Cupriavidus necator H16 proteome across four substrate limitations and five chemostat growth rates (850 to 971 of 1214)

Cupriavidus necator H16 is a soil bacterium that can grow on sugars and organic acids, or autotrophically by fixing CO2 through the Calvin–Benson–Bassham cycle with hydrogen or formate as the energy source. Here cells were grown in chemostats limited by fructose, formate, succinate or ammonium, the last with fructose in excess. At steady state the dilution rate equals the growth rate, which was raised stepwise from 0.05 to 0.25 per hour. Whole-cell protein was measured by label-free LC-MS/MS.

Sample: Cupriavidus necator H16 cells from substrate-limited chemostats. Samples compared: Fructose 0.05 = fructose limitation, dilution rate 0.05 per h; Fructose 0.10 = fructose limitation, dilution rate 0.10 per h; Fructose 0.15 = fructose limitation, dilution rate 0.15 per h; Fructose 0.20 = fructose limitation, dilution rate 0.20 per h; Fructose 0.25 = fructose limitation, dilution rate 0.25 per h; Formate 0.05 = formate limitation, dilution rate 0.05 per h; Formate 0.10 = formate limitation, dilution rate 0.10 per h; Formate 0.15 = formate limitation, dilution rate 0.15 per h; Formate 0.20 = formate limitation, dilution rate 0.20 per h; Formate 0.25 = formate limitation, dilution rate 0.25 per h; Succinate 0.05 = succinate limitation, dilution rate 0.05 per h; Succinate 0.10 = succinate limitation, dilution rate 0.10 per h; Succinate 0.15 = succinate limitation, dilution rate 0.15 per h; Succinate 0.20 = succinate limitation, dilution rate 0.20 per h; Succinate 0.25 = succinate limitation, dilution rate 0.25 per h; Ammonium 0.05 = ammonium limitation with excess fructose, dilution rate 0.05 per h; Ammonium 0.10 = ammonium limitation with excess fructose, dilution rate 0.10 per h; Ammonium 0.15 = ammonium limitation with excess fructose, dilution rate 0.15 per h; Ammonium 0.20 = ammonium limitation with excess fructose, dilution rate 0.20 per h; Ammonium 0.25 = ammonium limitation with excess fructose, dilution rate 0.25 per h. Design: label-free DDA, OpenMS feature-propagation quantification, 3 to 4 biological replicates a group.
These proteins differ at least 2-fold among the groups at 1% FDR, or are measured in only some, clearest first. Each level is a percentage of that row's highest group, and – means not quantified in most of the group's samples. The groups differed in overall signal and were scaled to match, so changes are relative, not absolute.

Gene,Accession,Name,Fructose 0.05,Fructose 0.10,Fructose 0.15,Fructose 0.20,Fructose 0.25,Formate 0.05,Formate 0.10,Formate 0.15,Formate 0.20,Formate 0.25,Succinate 0.05,Succinate 0.10,Succinate 0.15,Succinate 0.20,Succinate 0.25,Ammonium 0.05,Ammonium 0.10,Ammonium 0.15,Ammonium 0.20,Ammonium 0.25
pilL,Q7WWY8,Putative PilL-like protein,29,40,42,45,49,31,27,32,27,34,41,32,42,26,29,51,48,54,100,83
ribH,Q0K7T9,"6,7-dimethyl-8-ribityllumazine synthase",22,21,23,23,35,55,41,52,38,36,29,46,36,25,52,92,48,45,100,76
H16_A2657,Q0K8D4,Alanyl-tRNA editing protein,78,40,65,55,56,34,22,21,32,17,19,31,38,33,31,41,72,54,100,70
prsA,Q0KEP8,Ribose-phosphate pyrophosphokinase,50,66,63,72,86,32,46,53,55,60,42,49,53,65,84,75,58,75,95,100
H16_A3326,Q0K6H6,"ABC-type transporter, duplicated permease domains: TauT family",55,19,14,48,55,66,56,32,59,16,100,79,45,21,37,10,23,10,60,41
cysA,Q0K9I7,"ABC-type transporter, ATPase component: SulT family",11,15,12,18,18,33,47,100,45,78,24,18,18,22,14,28,28,18,18,15
H16_A2791,Q0K801,Uncharacterized protein,98,72,57,45,38,100,74,50,60,45,82,79,65,56,34,34,41,39,38,35
H16_A2530,Q0K8Q4,AAA family ATPase,18,23,30,19,23,100,73,74,67,71,38,39,29,30,40,33,60,28,28,20
pldB,Q0K5J8,Alpha/beta fold hydrolase,100,57,63,51,76,40,50,53,27,29,58,56,44,32,28,44,58,50,80,85
H16_A1714,Q0K0C2,MaoC family dehydratase,100,84,60,39,34,55,33,44,21,20,58,58,52,38,15,59,52,48,13,31
miaA,Q0K776,tRNA dimethylallyltransferase,28,38,21,30,32,100,70,87,79,59,18,15,29,14,26,35,40,32,24,36
PHG164,Q7WXH0,Serine protease,44,43,58,63,55,22,24,24,39,32,24,26,32,28,81,29,100,55,24,40
H16_B0924,Q0K2Q9,Probable extra-cytoplasmic solute receptor,100,55,44,45,29,49,19,25,17,11,75,44,52,54,10,40,24,25,31,31
H16_B2018,Q0JZM4,Uncharacterized protein,99,58,35,29,65,83,42,28,26,22,86,81,43,33,23,100,66,33,62,28
H16_A2742,Q0K850,AMP nucleosidase,46,69,51,63,56,58,82,100,79,96,51,53,39,42,68,26,15,27,74,61
rpoS,Q0K953,RNA polymerase sigma factor RpoS,56,67,57,52,43,73,85,71,53,52,100,99,83,84,46,40,36,33,33,38
truA2,Q0K789,Pseudouridine synthase,46,85,88,64,39,60,64,81,66,40,100,84,66,89,18,21,43,40,18,36
pilG,Q0KDN7,Response regulator,78,99,70,36,53,100,80,31,31,45,86,88,94,81,66,37,53,52,13,26
ligD,Q0JYP0,DNA ligase (ATP),43,100,81,55,51,23,24,22,25,21,40,39,42,42,20,60,70,60,84,61
wza,Q0K594,Exopolysaccharide export protein,49,34,32,24,26,86,38,24,24,34,100,51,94,93,65,75,47,33,30,27
H16_A3331,Q0K6H1,Thiol:disulfide interchange protein,100,56,50,48,31,80,60,51,49,59,77,69,70,59,56,69,48,38,47,37
H16_B0676,Q0K3F1,Acyl-CoA dehydrogenase,18,23,21,26,26,25,42,58,100,63,22,20,16,21,23,50,25,34,42,33
H16_A2819,Q0K7X4,Peroxiredoxin,32,68,59,86,68,28,35,38,59,53,31,49,59,79,100,24,50,63,73,74
nusB,Q0K7T8,Transcription antitermination protein NusB,62,68,59,39,45,57,71,100,73,76,62,68,65,70,67,34,33,33,32,42
H16_B0212,Q0K4R1,"2,5-dioxovalerate dehydrogenase",21,42,40,30,24,64,80,86,77,100,31,39,49,39,35,35,32,46,52,33
cysN1,Q0K7F0,sulfate adenylyltransferase,34,40,49,59,71,50,60,76,82,76,40,68,78,85,100,30,42,51,77,69
mobA,Q0K8K6,Molybdenum cofactor guanylyltransferase,42,38,42,39,35,75,64,77,57,100,54,42,40,51,42,28,26,36,44,38
aceB,Q0K9K7,Malate synthase,66,47,50,67,66,53,46,49,68,58,38,39,41,30,28,90,76,91,100,67
era,Q0K8N4,GTPase Era,50,58,56,72,96,38,52,58,70,77,33,43,41,52,63,79,93,88,100,92
H16_B2538,Q0JY54,Conserved hypothetical transmembrane protein,21,21,17,19,17,100,34,42,46,66,42,64,42,49,26,18,52,25,22,35
rplE,Q0K631,Large ribosomal subunit protein uL5,70,42,64,59,71,24,35,30,56,47,24,35,34,33,52,23,42,66,83,100
ilvA,Q0KEJ4,L-threonine dehydratase,32,36,56,78,98,27,30,54,78,54,24,42,59,43,100,51,55,73,76,67
H16_A3293,Q0K6K4,ABC transporter permease,83,56,45,44,34,68,53,27,26,27,63,80,67,64,36,59,100,81,67,77
H16_A2269,Q0K9F5,thioredoxin-dependent peroxiredoxin,100,69,81,79,62,35,48,40,30,54,50,51,40,34,20,81,48,71,72,61
dprA,Q0K5G3,DNA-protecting protein DprA,100,75,47,14,22,60,40,32,39,42,64,31,39,24,18,61,55,29,16,17
phnY,Q0JZU5,Glyceraldehyde-3 dehydrogenase,44,22,33,33,41,63,75,69,50,50,48,50,45,38,58,100,63,40,28,57
pyrG,Q0KCE5,CTP synthase,34,52,62,94,97,52,60,95,74,98,36,49,57,80,100,57,67,80,70,74
H16_B1303,Q0K1N1,YncE family protein,76,83,69,34,41,44,35,41,22,42,41,34,31,39,21,100,77,49,35,31
nuoG,Q0KCS4,NADH-quinone oxidoreductase,33,42,57,76,86,37,38,48,55,64,36,40,47,56,100,56,67,62,75,86
H16_A3310,Q0K6J2,"ABC-type transporter, periplasmic component: PAAT family",26,19,19,19,20,31,20,23,30,24,32,22,35,30,32,100,44,32,32,26
H16_A1533,Q0KBF6,NADP-dependent oxidoreductase,64,77,51,32,27,87,75,57,42,55,83,100,78,88,43,83,49,35,26,31
rpe,Q0K6I5,Ribulose-phosphate 3-epimerase,29,23,31,36,36,53,76,69,100,71,55,43,44,33,23,44,32,46,37,42
H16_B0607,Q0K3M0,LysR family transcriptional regulator,–,–,–,–,–,–,–,–,–,–,34,52,22,44,100,–,–,–,–,–
nosZ,Q59105,Nitrous-oxide reductase,43,34,32,84,80,43,36,41,74,100,42,36,43,36,96,34,38,30,48,26
efp,Q0K8N9,Elongation factor P,54,65,70,94,92,55,67,75,82,93,48,60,65,76,97,51,61,71,92,100
rssA,Q0JY48,Esterase,89,72,48,60,54,44,59,42,33,47,82,86,100,68,51,26,16,23,36,43
H16_A0972,Q0KD06,NAD(P)/FAD-dependent oxidoreductase,27,38,36,38,44,35,32,21,21,25,29,30,26,26,25,46,78,60,100,55
H16_B0106,Q0K512,Uncharacterized protein,63,30,48,53,39,28,26,20,26,15,27,32,22,19,20,24,30,28,100,52
H16_B2514,Q0JY78,Glutathione S-transferase,100,82,65,38,48,75,77,53,54,50,84,64,69,56,55,52,59,47,49,43
H16_B1103,Q0K280,BON domain-containing protein,100,36,48,29,21,38,24,19,19,15,52,41,34,22,23,40,49,27,25,22
bhmT,Q0KFB9,Methionine synthase,16,24,29,49,60,25,30,41,35,36,35,48,55,65,100,23,30,34,57,39
H16_A1465,Q0KBM1,Acetylornithine deacetylase/Succinyl-diaminopimelate desuccinylase or related deacylase,28,33,44,54,58,72,63,83,100,89,45,40,56,80,57,42,44,37,56,45
gyrB,Q0KFR6,DNA gyrase subunit B,30,46,45,55,74,39,39,50,57,60,35,48,56,58,100,32,33,57,74,66
ppx,Q0K8Z6,Exopolyphosphatase,28,41,41,52,68,28,42,53,51,64,22,32,47,63,100,25,43,49,80,80
nagM5,Q7WWU0,Putative NagM-like protein,76,57,34,33,36,36,27,19,23,22,57,57,33,27,40,66,47,45,100,58
cheV,Q0JZ02,Chemotaxis signal transduction protein CheV,29,41,29,17,48,15,16,17,48,20,40,54,65,100,73,57,40,43,59,53
H16_A0196,Q0KF73,"Transcriptional regulator, Fur-family",26,27,23,26,30,38,67,85,60,100,67,44,44,79,85,23,17,22,15,19
ureB,Q0KCP7,Urease subunit beta,39,16,19,81,38,22,20,21,32,17,29,28,23,29,26,67,100,34,71,45
H16_A2001,Q0KA70,Phasin domain-containing protein,13,20,32,58,67,56,17,100,66,79,28,38,34,58,66,39,58,25,42,34
thrS,Q0KBZ3,Threonine--tRNA ligase,39,36,56,74,65,40,41,45,64,59,35,53,60,58,100,51,55,56,77,63
H16_A2572,Q0K8L6,Large ribosomal RNA subunit accumulation protein YceD,36,23,30,33,33,69,51,100,92,87,42,41,48,54,61,50,73,57,48,67
H16_B1925,Q0JZW7,Translation initiation factor 1,83,18,43,86,76,50,53,51,74,73,44,69,74,86,100,47,28,24,91,54
H16_A1239,Q0KC92,3-Hydroxyisobutyrate dehydrogenase,33,50,42,22,27,100,72,72,38,34,55,55,63,77,32,38,45,40,25,17
nrpC,Q0K0K4,Non-ribosomal peptide synthetase,100,72,62,52,28,39,63,63,47,45,69,83,62,60,23,25,35,33,33,25
H16_A0257,Q0KF12,Class I SAM-dependent methyltransferase,67,52,69,100,87,68,39,36,27,46,54,54,30,35,45,38,19,17,21,25
H16_B0886,Q0K2U6,DUF1801 domain-containing protein,66,45,37,22,27,100,49,49,34,39,74,58,42,43,52,54,34,34,19,31
rpsC,Q0K625,Small ribosomal subunit protein uS3,28,33,43,43,35,42,36,60,70,61,35,37,57,65,100,46,51,63,58,65
H16_A1692,Q0KB04,SRPBCC family protein,100,54,27,16,19,73,45,26,16,20,88,44,46,28,22,52,49,40,14,13
H16_A1970,Q0KAA0,TetR/AcrR family transcriptional regulator,100,63,75,87,79,29,52,45,63,43,30,41,51,54,41,18,42,62,66,64
gabD4,Q0JZI5,NAD-dependent succinate-semialdehyde dehydrogenase,39,49,50,48,44,61,58,77,62,63,53,51,56,60,59,100,82,74,51,66
mmsA3,Q0K1Z2,methylmalonate-semialdehyde dehydrogenase (CoA acylating),52,58,56,56,75,36,34,19,28,21,51,40,34,33,27,42,37,48,100,83
ahpD,Q0KBM7,Alkyl hydroperoxide reductase AhpD,36,30,33,44,100,68,55,42,32,34,30,29,31,36,32,24,29,26,24,26
dctA,Q0KEX1,C4-dicarboxylate transport protein,38,34,33,42,46,37,41,39,18,30,84,94,98,100,42,23,31,24,23,26
tyrB2,Q0K2A2,Aspartate/tyrosine/aromatic aminotransferase,37,72,83,80,99,48,51,81,71,70,43,63,77,87,82,55,86,100,93,85
H16_B1752,Q0K0E0,Probable extra-cytoplasmic solute receptor,100,54,46,26,22,44,44,41,40,31,58,27,31,28,14,40,32,34,70,42
H16_A3738,Q0K5C7,Twin-arginine translocation pathway signal protein,27,41,54,56,68,18,46,65,84,70,43,50,59,62,96,52,41,50,100,68
pta1,Q0K0Q8,Phosphate acetyltransferase,98,61,58,40,40,100,49,58,37,47,82,81,77,50,35,55,71,29,37,44
H16_B0751,Q0K376,Acyl-CoA dehydrogenase,25,100,58,49,29,91,62,65,36,37,75,37,35,63,46,27,17,35,17,34
H16_A2592,Q0K8J6,Ferredoxin--NADP reductase 2,20,42,33,52,47,28,54,63,60,80,37,41,61,77,100,34,44,58,45,47
cyaY,Q0K661,Iron-sulfur cluster assembly protein CyaY,100,49,47,25,18,67,59,63,53,43,82,66,47,26,23,42,42,53,42,57
edd2,Q0JY25,Phosphogluconate dehydratase,69,49,47,47,47,100,83,97,61,76,70,82,77,36,24,90,50,41,57,58
secD,Q0K731,Protein translocase subunit SecD,29,27,23,35,32,71,74,84,61,79,47,61,45,36,78,57,92,80,100,18
H16_A2177,Q0K9P7,Arsenate reductase ArsC,29,45,31,44,68,100,89,99,86,98,67,56,57,60,28,73,51,59,68,43
pilO,Q7WWZ3,Pilus assembly protein PilO,45,14,29,87,21,36,31,28,36,48,35,48,38,24,48,86,43,72,79,100
pepA,Q0K7F5,Probable cytosol aminopeptidase,39,34,45,50,56,60,58,74,73,73,66,55,55,54,89,100,81,93,58,87
lpxK,Q0KE17,Tetraacyldisaccharide 4'-kinase,43,46,34,75,47,72,61,79,37,70,68,49,42,41,27,100,37,42,43,50
metF,Q0KF23,Methylenetetrahydrofolate reductase,40,48,51,45,48,40,53,54,53,69,37,47,65,64,100,26,39,47,42,51
H16_A3294,Q0K6K3,ABC transporter ATP-binding protein,43,23,50,82,100,40,22,21,26,27,18,29,26,26,57,43,27,52,71,57
H16_A2735,Q0K857,"Phenylpropionate dioxygenase or related ring-hydroxylating dioxygenase, large terminal subunit",15,22,25,75,40,20,32,31,45,24,20,21,18,45,100,25,21,16,18,18
H16_B0493,Q0K3Y4,MarR family transcriptional regulator,30,32,30,21,35,31,29,50,36,32,29,91,100,64,76,16,42,18,27,23
leuC3,Q0K8G8,3-isopropylmalate dehydratase large subunit,51,44,65,84,100,61,52,52,62,73,40,56,55,59,91,56,64,62,96,92
H16_B2053,Q0JZI9,Conserved hypothetical membrane protein,20,29,38,57,54,22,35,80,82,81,100,71,56,66,50,32,68,58,53,41
ugpB,Q0K995,sn-glycerol-3-phosphate-binding periplasmic protein UgpB,100,68,85,64,56,63,55,48,56,59,45,42,47,54,28,39,35,52,69,67
H16_B0636,Q0K3J1,VOC family protein,62,23,72,47,35,89,67,58,30,37,100,92,61,74,27,34,26,45,19,42
cdo,Q0K029,Cysteine dioxygenase,50,32,35,30,21,69,53,32,28,20,47,41,50,73,27,100,82,54,46,45
H16_B0826,Q0K306,Glutamine cyclotransferase,67,82,44,36,24,100,67,41,28,29,97,52,42,52,49,71,48,27,20,19
H16_B0689,Q0K3D8,Uncharacterized protein,100,47,31,28,42,65,29,30,41,35,92,37,27,28,21,43,32,29,42,30
thrA,Q0K9F8,Homoserine dehydrogenase,40,54,52,52,66,36,55,62,71,75,48,52,72,68,100,59,63,76,72,74
groES,Q0KDR8,Co-chaperonin GroES,100,81,74,70,70,87,94,67,78,66,75,83,76,56,60,33,26,51,47,70
guaD,Q0KCW6,Guanine deaminase,52,44,37,34,43,54,45,53,42,38,39,43,43,44,37,100,78,55,62,42
H16_B0942,Q0K2P1,Malate/L-lactate dehydrogenase,20,66,47,49,49,56,95,73,88,99,49,39,77,100,70,33,30,36,17,34
H16_B2509,Q0JY83,Dehydrogenase (Flavoprotein),36,45,36,35,42,28,42,33,28,22,34,36,37,41,40,34,27,34,100,62
H16_B1352,Q0K1I3,Toxin,47,16,31,33,19,51,47,57,42,50,62,52,54,73,100,23,18,20,36,37
H16_B2150,Q0JZ92,DUF1800 domain-containing protein,100,82,56,76,55,16,24,21,25,33,54,39,30,30,26,72,40,60,52,45
H16_A0252,Q0KF17,Glutathione S-transferase,100,90,87,64,64,53,53,43,38,44,70,69,73,71,52,77,72,65,80,67
H16_A2125,Q0K9U7,"ABC-type transporter, periplasmic component: MUTfamily",41,31,31,49,40,32,25,35,28,43,32,45,58,68,100,52,35,44,35,44
ileS,Q0K7A0,Isoleucine--tRNA ligase,44,25,60,61,64,39,43,59,76,76,29,60,90,80,100,44,62,51,82,90
phaR,Q0KBP6,Polyhydroxyalkanoate synthesis repressor PhaR,75,96,96,69,100,60,60,50,55,55,79,69,72,56,39,53,51,56,87,93
hslV,Q0KF70,ATP-dependent protease subunit HslV,20,18,17,18,17,71,47,49,44,41,68,50,37,44,47,100,69,35,31,25
H16_A2291,Q0K9D4,3-hydroxyisobutyryl-CoA hydrolase,25,20,28,44,53,36,50,72,83,66,32,43,42,57,100,53,39,36,25,31
H16_A1200,Q0KCD0,PHP domain-containing protein,57,27,39,32,31,23,26,18,23,18,31,21,26,17,17,100,53,41,43,39
guaA,Q0KA43,GMP synthase [glutamine-hydrolyzing],55,72,67,80,88,46,45,47,66,58,37,59,60,70,92,63,97,93,95,100
glxR,Q0K5R3,2-hydroxy-3-oxopropionate reductase,30,27,29,30,42,46,100,70,66,94,27,24,22,23,40,55,61,73,34,37
fbaB,Q0K4J5,Probable fructose-bisphosphate aldolase class 1,100,35,24,19,30,68,53,30,21,21,54,39,25,24,24,42,43,43,34,45
exbB1,Q0K8Q1,Biopolymer transport protein ExbB,35,23,17,22,24,33,77,41,53,38,62,100,63,45,27,24,33,26,22,26
rlmN,Q0K959,Dual-specificity RNA methyltransferase RlmN,28,33,52,75,54,35,50,60,41,55,25,41,48,75,100,26,38,54,53,50
H16_A1090,Q0KCP0,Glutathione S-transferase,67,92,49,45,32,77,78,69,30,34,100,75,53,42,27,96,92,74,53,51
H16_A0447,Q0KEH4,SCP2 domain-containing protein,100,42,53,47,65,59,59,72,95,72,80,68,71,62,52,35,21,34,36,36
H16_B2114,Q0JZC8,CoA transferase,35,34,29,44,71,25,28,28,45,52,37,30,33,51,100,26,46,34,43,44
H16_B1121,Q0K262,Antibiotic biosynthesis monooxygenase,96,62,54,65,43,74,50,29,52,44,27,42,36,40,28,100,78,63,58,69
dnaA,Q0KFR8,Chromosomal replication initiator protein DnaA,25,17,26,46,54,100,80,61,70,63,25,34,21,20,39,49,36,65,53,60
H16_A0376,Q0KEP5,O-linked N-acetylglucosamine transferase OGT,100,49,47,25,29,23,37,27,35,26,53,35,26,20,17,29,26,28,31,28